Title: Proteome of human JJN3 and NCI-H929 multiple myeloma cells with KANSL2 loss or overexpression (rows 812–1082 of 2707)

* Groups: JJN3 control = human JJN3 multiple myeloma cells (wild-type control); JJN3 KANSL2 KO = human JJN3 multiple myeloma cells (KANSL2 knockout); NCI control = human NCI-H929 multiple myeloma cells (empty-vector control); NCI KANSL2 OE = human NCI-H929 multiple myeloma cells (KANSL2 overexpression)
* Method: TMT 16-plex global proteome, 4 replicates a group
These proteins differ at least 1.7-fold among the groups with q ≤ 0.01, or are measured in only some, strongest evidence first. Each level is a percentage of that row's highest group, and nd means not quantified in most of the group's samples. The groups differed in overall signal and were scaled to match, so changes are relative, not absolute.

Gene name	Name	JJN3 control	JJN3 KANSL2 KO	NCI control	NCI KANSL2 OE
STS	Steryl-sulfatase	35	35	100	100
MID1	E3 ubiquitin-protein ligase Midline-1	37	40	100	95
ZNF696	Zinc finger protein 696	88	100	36	34
NFIL3	Nuclear factor interleukin-3-regulated protein	100	88	42	40
AJAP1	Adherens junction-associated protein 1	30	29	100	92
GPX3	Glutathione peroxidase 3	75	27	100	94
PLPP1	Phospholipid phosphatase 1	36	32	93	100
SLC9A9	Sodium/hydrogen exchanger 9	93	100	38	36
GBE1	1,4-alpha-glucan-branching enzyme	94	100	46	34
RHOC	Rho-related GTP-binding protein RhoC	100	94	34	30
PLCB1	1-phosphatidylinositol 4,5-bisphosphate phosphodiesterase beta-1	95	100	40	34
DENND4A	C-myc promoter-binding protein	92	100	41	42
RAPGEF2	Rap guanine nucleotide exchange factor 2	39	41	100	94
DHCR24	Delta(24)-sterol reductase	80	100	37	37
CDKN2A	Tumor suppressor ARF	60	100	27	28
HS2ST1	Heparan sulfate 2-O-sulfotransferase 1	94	100	35	34
GLS	Glutaminase kidney isoform, mitochondrial	38	41	100	100
BSPRY	B box and SPRY domain-containing protein	100	91	38	32
ABLIM1	Actin-binding LIM protein 1	38	38	99	100
C1orf198	Uncharacterized protein C1orf198	34	33	100	90
EHD3	EH domain-containing protein 3	60	33	100	95
ZFYVE9	Zinc finger FYVE domain-containing protein 9	44	40	100	95
DNASE2	Deoxyribonuclease-2-alpha	42	37	100	93
PSMD5	26S proteasome non-ATPase regulatory subunit 5	100	98	41	41
PEX5L	PEX5-related protein	34	31	100	93
RFFL	E3 ubiquitin-protein ligase rififylin	98	100	37	31
CEP97	Centrosomal protein of 97 kDa	47	38	99	100
POMGNT1	Protein O-linked-mannose beta-1,2-N-acetylglucosaminyltransferase 1	46	38	99	100
RUNX1	Runt-related transcription factor 1	38	41	100	94
ID2	DNA-binding protein inhibitor ID-2	73	100	30	26
LDLRAP1	Low density lipoprotein receptor adapter protein 1	32	35	88	100
AIM2	Interferon-inducible protein AIM2	23	22	100	73
A0A6Q8PFP0	G1/S-specific cyclin-D2	63	100	32	30
PSPH	Phosphoserine phosphatase	36	42	100	93
KLHL18	Kelch-like protein 18	89	100	38	40
EDEM3	ER degradation-enhancing alpha-mannosidase-like protein 3	34	34	100	90
HNRNPDL	Heterogeneous nuclear ribonucleoprotein D-like	100	100	42	36
TCAF1	TRPM8 channel-associated factor 1	47	35	85	100
PTPRS	Receptor-type tyrosine-protein phosphatase S	34	42	100	89
WFS1	Wolframin	38	47	100	93
ACY3	N-acyl-aromatic-L-amino acid amidohydrolase (carboxylate-forming)	36	33	100	83
EYA1	Protein phosphatase EYA1	94	100	39	37
L3MBTL3	Lethal(3)malignant brain tumor-like protein 3	100	83	42	38
PPP6R1	Serine/threonine-protein phosphatase 6 regulatory subunit 1	100	100	42	42
CYRIA	CYFIP-related Rac1 interactor A	42	40	96	100
BCAP31	B-cell receptor-associated protein 31	40	40	100	90
TMLHE	Trimethyllysine dioxygenase, mitochondrial	38	29	100	76
DGKH	Diacylglycerol kinase eta	100	98	39	38
CCDC91	Coiled-coil domain-containing protein 91	100	84	39	36
PPIP5K1	Inositol hexakisphosphate and diphosphoinositol-pentakisphosphate kinase 1	56	40	100	96
BCL11B	B-cell lymphoma/leukemia 11B	87	100	36	31
PECR	Peroxisomal trans-2-enoyl-CoA reductase	41	37	100	94
ADAR	Double-stranded RNA-specific adenosine deaminase	43	41	100	98
CBX7	Chromobox protein homolog 7	27	29	100	88
SCAF4	SR-related and CTD-associated factor 4	91	100	43	41
GRK6	G protein-coupled receptor kinase 6	42	40	100	96
OPLAH	5-oxoprolinase	35	34	100	100
DSEL	Dermatan-sulfate epimerase-like protein	29	33	100	94
NASP	Nuclear autoantigenic sperm protein	94	100	40	40
CT45A3/CT45A1/CT45A7/…	Cancer/testis antigen family 45 member A3	40	39	95	100
E2F4	Transcription factor E2F4	96	100	40	38
OGFOD3	2-oxoglutarate and iron-dependent oxygenase domain-containing protein 3	99	100	39	41
SLC16A1	Monocarboxylate transporter 1	77	100	38	33
POLB	DNA polymerase beta	100	82	43	36
SORT1	Sortilin	86	100	31	37
GAS6	Growth arrest-specific protein 6	38	32	100	89
PLCH1	1-phosphatidylinositol 4,5-bisphosphate phosphodiesterase eta-1	100	85	37	39
DNAJC30	DnaJ homolog subfamily C member 30, mitochondrial	41	39	94	100
PTK2	Focal adhesion kinase 1	35	34	100	97
DCBLD1	Discoidin, CUB and LCCL domain-containing protein 1	40	40	100	97
CSNK1E	Casein kinase I isoform epsilon	45	39	100	97
RAC3	Ras-related C3 botulinum toxin substrate 3	100	76	24	22
LPCAT4	Lysophospholipid acyltransferase LPCAT4	42	41	100	94
PDK2	[Pyruvate dehydrogenase (acetyl-transferring)] kinase isozyme 2, mitochondrial	27	29	100	95
AHRR	Aryl hydrocarbon receptor repressor	89	100	36	36
GPR108	Protein GPR108	37	31	100	88
ZC3H6	Zinc finger CCCH domain-containing protein 6	39	36	100	91
BCL10	B-cell lymphoma/leukemia 10	96	100	38	37
DENND1A	DENN domain-containing protein 1A	41	41	100	96
CMIP	C-Maf-inducing protein	83	100	38	39
TST	Thiosulfate sulfurtransferase	42	35	100	99
DCP2	m7GpppN-mRNA hydrolase	100	97	43	42
GK5	Glycerol kinase 5	100	91	41	41
PHACTR2	Phosphatase and actin regulator 2	94	100	38	39
RECQL4	ATP-dependent DNA helicase Q4	100	85	38	40
UBAC2	Ubiquitin-associated domain-containing protein 2	92	100	45	40
ERVK3-1	Endogenous retrovirus group K3 member 1	100	94	36	34
TTLL7	Tubulin polyglutamylase TTLL7	40	41	92	100
NMT1	Glycylpeptide N-tetradecanoyltransferase 1	94	100	46	42
METAP2	Methionine aminopeptidase 2	83	100	44	40
JRK	Jerky protein homolog	100	79	36	37
WNT10B	Protein Wnt-10b	100	98	37	32
FZD6	Frizzled-6	85	100	42	41
NAT14	Probable N-acetyltransferase 14	100	80	38	35
SLFN13	Schlafen family member 13	34	35	86	100
LRP5	Low-density lipoprotein receptor-related protein 5	82	100	35	36
ARHGEF11	Rho guanine nucleotide exchange factor 11	35	34	100	88
TMEM41A	Transmembrane protein 41A	34	39	100	96
GNG5/GNG5B	Guanine nucleotide-binding protein G(I)/G(S)/G(O) subunit gamma-5	83	100	31	42
RTN3	Reticulon-3	74	100	38	41
PCCB	Propionyl-CoA carboxylase beta chain, mitochondrial	100	79	45	41
TECPR1	Tectonin beta-propeller repeat-containing protein 1	48	39	100	87
FAM50B	Protein FAM50B	39	37	87	100
MANEA	Glycoprotein endo-alpha-1,2-mannosidase	36	37	100	90
PTPRG	Receptor-type tyrosine-protein phosphatase gamma	43	47	100	98
PPT1	Palmitoyl-protein thioesterase 1	98	100	36	37
BHLHE40	Class E basic helix-loop-helix protein 40	77	100	35	29
BZW2	eIF5-mimic protein 1	86	100	42	44
SMAP2	Stromal membrane-associated protein 2	100	100	45	43
SUOX	Sulfite oxidase, mitochondrial	42	41	97	100
LASP1	LIM and SH3 domain protein 1	83	100	44	40
GFOD2	Glucose-fructose oxidoreductase domain-containing protein 2	100	96	44	42
GALNT3	Polypeptide N-acetylgalactosaminyltransferase 3	35	39	92	100
SLC26A2	Sulfate transporter	52	35	95	100
HNF1B	Hepatocyte nuclear factor 1-beta	83	100	32	34
SLC27A1	Long-chain fatty acid transport protein 1	38	36	100	85
ZNF587/ZNF417	Zinc finger protein 587	79	100	35	32
PECAM1	Platelet endothelial cell adhesion molecule	32	36	100	80
NPC1	NPC intracellular cholesterol transporter 1	90	100	42	41
DDB2	DNA damage-binding protein 2	45	41	100	92
PLIN3	Perilipin-3	51	42	100	94
PNPLA8	Calcium-independent phospholipase A2-gamma	45	41	100	98
SURF4	Surfeit locus protein 4	33	37	91	100
TLE5	TLE family member 5	35	36	96	100
CTSD	Cathepsin D	43	49	100	95
ANKRD12	Ankyrin repeat domain-containing protein 12	94	100	44	42
PPP1R16B	Protein phosphatase 1 regulatory inhibitor subunit 16B	88	100	47	39
DNAJB9	DnaJ homolog subfamily B member 9	38	45	100	87
SLC35F6	Solute carrier family 35 member F6	43	38	100	97
NAXE	NAD(P)H-hydrate epimerase	41	40	100	99
BDH2	Dehydrogenase/reductase SDR family member 6	100	45	42	36
SNX21	Sorting nexin-21	40	38	100	84
TARS2	Threonine--tRNA ligase, mitochondrial	55	38	100	89
GINS3	DNA replication complex GINS protein PSF3	100	84	39	44
NKAP	NF-kappa-B-activating protein	44	39	83	100
SEC14L1	SEC14-like protein 1	100	98	41	45
USP11	Ubiquitin carboxyl-terminal hydrolase 11	86	100	41	44
CD55	Complement decay-accelerating factor	84	100	41	46
LMO7	LIM domain only protein 7	97	100	46	43
ACYP2	Acylphosphatase-2	40	54	100	98
SYVN1	E3 ubiquitin-protein ligase synoviolin	44	46	100	97
SVIL	Supervillin	41	44	100	96
CAMK1D	Calcium/calmodulin-dependent protein kinase type 1D	37	41	100	82
THBS3	Thrombospondin-3	81	29	97	100
MAPRE2	Microtubule-associated protein RP/EB family member 2	100	82	37	37
ADAT1	tRNA-specific adenosine deaminase 1	100	71	36	35
TCN2	Transcobalamin-2	77	100	35	31
LRRC8D	Volume-regulated anion channel subunit LRRC8D	84	100	42	43
ARPC5	Actin-related protein 2/3 complex subunit 5	100	99	47	44
SCRIB	Protein scribble homolog	100	87	45	42
PYCR3	Pyrroline-5-carboxylate reductase 3	89	100	29	31
CDKN2AIPNL	CDKN2AIP N-terminal-like protein	100	79	25	26
CCDC71	Coiled-coil domain-containing protein 71	82	100	36	36
ZFP36L2	mRNA decay activator protein ZFP36L2	70	100	42	44
BAX	Apoptosis regulator BAX	47	44	100	98
TMEM19	Transmembrane protein 19	47	33	100	97
PGGHG	Protein-glucosylgalactosylhydroxylysine glucosidase	46	42	100	97
REXO4	RNA exonuclease 4	87	100	42	46
PDIA2	Protein disulfide-isomerase A2	50	100	17	17
FBXO44	F-box only protein 44	41	37	100	80
TOM1	Target of Myb1 membrane trafficking protein	83	100	45	40
OSBPL5	Oxysterol-binding protein-related protein 5	36	37	100	92
TMEM65	Transmembrane protein 65	97	100	41	41
KMT2E	Inactive histone-lysine N-methyltransferase 2E	42	48	99	100
NDNF	Protein NDNF	29	29	100	88
DNAAF2	Protein kintoun	79	100	42	40
NSMAF	Protein FAN	100	91	49	43
ADAMTS13	A disintegrin and metalloproteinase with thrombospondin motifs 13	72	29	93	100
TANC1	Protein TANC1	17	20	90	100
SHC1	SHC-transforming protein 1	46	44	100	95
P4HA2	Prolyl 4-hydroxylase subunit alpha-2	42	39	95	100
ZFX/ZFY	Zinc finger X-chromosomal protein	43	48	100	91
CHST12	Carbohydrate sulfotransferase 12	43	47	100	97
ABI1	Abl interactor 1	41	47	100	96
LRPAP1	Alpha-2-macroglobulin receptor-associated protein	69	100	41	44
PRDM11	PR domain-containing protein 11	37	36	100	95
RELN	Reelin	36	38	86	100
NTHL1	Endonuclease III-like protein 1	50	38	91	100
ASB13	Ankyrin repeat and SOCS box protein 13	60	100	31	37
MTMR12	Myotubularin-related protein 12	36	38	100	96
DPF1	Zinc finger protein neuro-d4	52	34	84	100
TERF2IP	Telomeric repeat-binding factor 2-interacting protein 1	84	100	42	39
SRGN	Serglycin	93	100	44	37
HOMER3	Homer protein homolog 3	40	43	99	100
DNMBP	Dynamin-binding protein	39	40	97	100
NCOA1	Nuclear receptor coactivator 1	46	40	100	93
PHF20L1	PHD finger protein 20-like protein 1	100	58	37	39
STK24	Serine/threonine-protein kinase 24	98	100	45	44
EEF1G	Elongation factor 1-gamma	72	100	40	42
CCDC141	Coiled-coil domain-containing protein 141	100	88	40	38
FLYWCH2	FLYWCH family member 2	48	42	100	94
SAMD12	Sterile alpha motif domain-containing protein 12	88	100	40	36
TFDP1	Transcription factor Dp-1	99	100	44	44
RNASET2	Ribonuclease T2	100	73	40	37
TOP1MT	DNA topoisomerase I, mitochondrial	100	83	37	32
MAN1A1	Mannosyl-oligosaccharide 1,2-alpha-mannosidase IA	44	50	99	100
HIP1	Huntingtin-interacting protein 1	41	37	93	100
MAP7D3	MAP7 domain-containing protein 3	43	53	100	91
DDX19A	ATP-dependent RNA helicase DDX19A	96	100	44	44
ITPA	Inosine triphosphate pyrophosphatase	96	100	43	42
HLCS	Biotin--protein ligase	47	43	95	100
IMPACT	Protein IMPACT	100	88	37	39
MYH10	Myosin-10	39	44	100	94
BSN	Protein bassoon	32	23	100	76
ABCB6	ATP-binding cassette sub-family B member 6	43	55	85	100
GPRIN3	G protein-regulated inducer of neurite outgrowth 3	46	43	100	95
PLEKHA1	Pleckstrin homology domain-containing family A member 1	45	43	100	94
NFKBIA	NF-kappa-B inhibitor alpha	76	100	38	38
MRM3	rRNA methyltransferase 3, mitochondrial	100	91	43	39
TMOD2	Tropomodulin-2	99	100	40	41
NT5C3A	Cytosolic 5'-nucleotidase 3A	42	44	100	91
CTSF	Cathepsin F	43	35	96	100
GINS1	DNA replication complex GINS protein PSF1	100	82	39	46
FMO4	Dimethylaniline monooxygenase [N-oxide-forming] 4	38	33	100	90
HSDL2	Hydroxysteroid dehydrogenase-like protein 2	100	89	42	43
LSM11	U7 snRNA-associated Sm-like protein LSm11	48	41	89	100
VMAC	Vimentin-type intermediate filament-associated coiled-coil protein	40	33	100	81
NR4A1	Nuclear receptor subfamily 4immunitygroup A member 1	38	34	96	100
DYNC1LI2	Cytoplasmic dynein 1 light intermediate chain 2	79	100	44	42
PINX1	PIN2/TERF1-interacting telomerase inhibitor 1	86	100	43	46
PDIA5	Protein disulfide-isomerase A5	96	100	47	44
IGSF8	Immunoglobulin superfamily member 8	44	45	92	100
STK17A	Serine/threonine-protein kinase 17A	70	100	41	40
LRRC1	Leucine-rich repeat-containing protein 1	100	94	40	38
DIP2C	Disco-interacting protein 2 homolog C	43	44	100	92
PDSS2	All trans-polyprenyl-diphosphate synthase PDSS2	45	47	100	100
PGD	6-phosphogluconate dehydrogenase, decarboxylating	89	100	46	45
SLC25A14	Brain mitochondrial carrier protein 1	37	34	84	100
SIX4	Homeobox protein SIX4	93	100	29	31
ULBP3	UL16-binding protein 3	31	31	100	94
NAT1	Arylamine N-acetyltransferase 1	68	33	100	98
CARD11	Caspase recruitment domain-containing protein 11	39	40	100	92
DENND10/DENND10P1	DENN domain-containing protein 10	45	46	98	100
LAIR1	Leukocyte-associated immunoglobulin-like receptor 1	36	54	95	100
DFFB	DNA fragmentation factor subunit beta	100	96	42	43
KYAT3	Kynurenine--oxoglutarate transaminase 3	100	89	46	44
PRDM1	PR domain zinc finger protein 1	45	52	100	99
MDM2	E3 ubiquitin-protein ligase Mdm2	31	37	93	100
STK17B	Serine/threonine-protein kinase 17B	33	34	95	100
MPST	3-mercaptopyruvate sulfurtransferase	47	38	100	83
CHST7	Carbohydrate sulfotransferase 7	98	100	36	35
FBXL20	F-box/LRR-repeat protein 20	47	39	100	96
CORO1A	Coronin-1A	92	100	49	44
C18orf32	UPF0729 protein C18orf32	48	42	100	100
RPS6KB2	Ribosomal protein S6 kinase beta-2	46	42	100	100
CFAP36	Cilia- and flagella-associated protein 36	100	34	76	68
TENM3	Teneurin-3	95	100	44	45
ST3GAL4	CMP-N-acetylneuraminate-beta-galactosamide-alpha-2,3-sialyltransferase 4	35	36	100	92
OAS3	2'-5'-oligoadenylate synthase 3	100	69	35	32
NLRX1	NLR family member X1	49	41	100	96
PDCD6	Programmed cell death protein 6	97	100	50	42
NCALD	Neurocalcin-delta	92	100	42	32
FADS3	Fatty acid desaturase 3	32	31	100	68
LY75	Lymphocyte antigen 75	96	100	48	42
PHIP	PH-interacting protein	45	46	94	100
MOCS1	Molybdenum cofactor biosynthesis protein 1	41	44	91	100
SH3BP2	SH3 domain-binding protein 2	43	48	100	100
AFG1L	AFG1-like ATPase	43	43	100	99
REPIN1	DNA-binding protein REPIN1	87	100	45	44
PHYKPL	5-phosphohydroxy-L-lysine phospho-lyase	41	43	100	86
PCCA	Propionyl-CoA carboxylase alpha chain, mitochondrial	100	78	47	43
LZTFL1	Leucine zipper transcription factor-like protein 1	67	44	100	97
LPGAT1	Acyl-CoA:lysophosphatidylglycerol acyltransferase 1	52	42	100	96
FRA10AC1	Protein FRA10AC1	57	44	97	100
CALU	Calumenin	41	44	100	93
ZNF589	Zinc finger protein 589	93	100	42	38
HBEGF	Proheparin-binding EGF-like growth factor	34	36	91	100
PKN1	Serine/threonine-protein kinase N1	62	44	100	92
GIMAP2	GTPase IMAP family member 2	40	37	100	98
NCKAP1	Nck-associated protein 1	42	45	100	99
TCAF2	TRPM8 channel-associated factor 2	100	95	44	44